# Polar metabolites in human HK2 renal epithelial cells and 786-O-lineage clear cell renal carcinoma lines grown in Plasmax

Intracellular polar metabolites were measured in four human kidney cell lines grown in Plasmax, a culture medium designed to match the nutrient composition of human plasma, with 2.5% fetal bovine serum. HK2 is an immortalized proximal tubule epithelial line used as a non-cancer reference. 786-O is a VHL-deficient clear cell renal carcinoma line from a primary tumour, and 786-M1A and 786-M2A are clonally related metastatic derivatives of it. Extraction volume was scaled to the number of cells in each well.

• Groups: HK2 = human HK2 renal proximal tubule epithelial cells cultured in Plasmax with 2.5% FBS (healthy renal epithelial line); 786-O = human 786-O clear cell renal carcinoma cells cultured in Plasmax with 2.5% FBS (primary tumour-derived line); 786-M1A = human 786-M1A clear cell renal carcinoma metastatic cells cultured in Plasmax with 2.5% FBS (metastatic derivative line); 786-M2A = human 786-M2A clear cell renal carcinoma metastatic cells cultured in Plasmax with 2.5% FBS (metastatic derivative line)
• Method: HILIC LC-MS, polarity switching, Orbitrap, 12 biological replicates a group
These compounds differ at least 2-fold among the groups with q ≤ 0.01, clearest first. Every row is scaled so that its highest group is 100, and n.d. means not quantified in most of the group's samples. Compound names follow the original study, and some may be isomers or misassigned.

| Metabolite | HK2 | 786-O | 786-M1A | 786-M2A |
| --- | --- | --- | --- | --- |
| Phosphocreatine | 100 | <1 | <1 | <1 |
| N-Acetylaspartylglutamic acid | 100 | 2 | <1 | <1 |
| Phosphoethanolamine | 100 | <1 | 1 | 6 |
| N-Acetylaspartic acid | 100 | 10 | 2 | 2 |
| Cystathionine | 100 | 10 | 6 | 3 |
| CDP-ethanolamine | 100 | 7 | 15 | 35 |
| Gluconic acid | 100 | 16 | 11 | 9 |
| Glycine | 100 | 9 | 11 | 14 |
| Serine | 100 | 11 | 13 | 16 |
| N-Acetylarginine | 100 | 17 | 15 | 8 |
| CDP-choline | 100 | 12 | 21 | 43 |
| 4-Hydroxyproline | 100 | 15 | 17 | 17 |
| CAR 3:0;DC | 12 | 100 | 69 | 63 |
| Threonine | 100 | 19 | 20 | 22 |
| N-Acetylglutamine | 100 | 19 | 20 | 20 |
| S-Succinylglutathione | 100 | 23 | 23 | 19 |
| Asparagine | 100 | 20 | 23 | 26 |
| Orotidine | 18 | 100 | 92 | 58 |
| Methylmalonylcarnitine or Succinylcarnitine | 22 | 72 | 89 | 100 |
| Alanine | 100 | 23 | 23 | 23 |
| N-Acetylglutamic acid | 100 | 25 | 23 | 23 |
| Phosphocholine | 100 | 42 | 24 | 30 |
| Glycerophosphoethanolamine | 100 | 27 | 41 | 65 |
| Glycerophosphocholine | 59 | 27 | 50 | 100 |
| Ophthalmic acid | 100 | 28 | 34 | 47 |
| Glycerol 3-phosphate | 100 | 28 | 52 | 76 |
| Argininosuccinic acid | 100 | 16 | 70 | 48 |
| N-Acetylmethionine | 100 | 31 | 31 | 31 |
| CAR 14:0 | 100 | 46 | 17 | 15 |
| beta-Alanine | 100 | 36 | 32 | 37 |
| Glutathione disulfide | 100 | 50 | 36 | 33 |
| Deoxyribose 5-phosphate | 29 | 72 | 80 | 100 |
| Methionine | 100 | 34 | 40 | 49 |
| Betaine | 100 | 53 | 40 | 38 |
| Inositol | 35 | 78 | 86 | 100 |
| Ornithine | 100 | 22 | 24 | 26 |
| gamma-Glutamylcysteine | 100 | 58 | 35 | 29 |
| Choline | 100 | 38 | 69 | 93 |
| Taurine | 45 | 100 | 75 | 71 |
| 2-Oxoglutaric acid | 47 | 100 | 92 | 84 |
| NADH | 100 | 20 | 71 | 45 |
| Orotic acid | 43 | 15 | 18 | 100 |
| Cysteic acid | 32 | 82 | 81 | 100 |
| Glucuronic acid | 69 | 100 | 63 | 49 |
| 4-Guanidinobutanoic acid | 100 | 43 | 33 | 35 |
| N-Carbamoylaspartic acid | 51 | 36 | 32 | 100 |
| Dihydroorotic acid | 61 | 65 | 34 | 100 |
| CAR 18:0 | 48 | 100 | 63 | 96 |

HK2 cells have the highest levels of phosphocreatine, N-acetylaspartate, N-acetylaspartylglutamate, phosphoethanolamine and several free amino acids such as glycine, serine, threonine, alanine and asparagine. Argininosuccinate, the product of argininosuccinate synthase (ASS1), is far lower in the primary-tumour 786-O line than in its metastatic derivatives, which fits silencing of ASS1 in primary clear cell renal carcinoma and its reactivation in metastatic cells. Because extracts were normalized to cell number rather than cell mass, differences in cell size between HK2 and the tumour lines may contribute to the broad per-cell differences. The 12 replicates per line are wells from only three independent experiments run on different days, so they are not 12 independent biological replicates.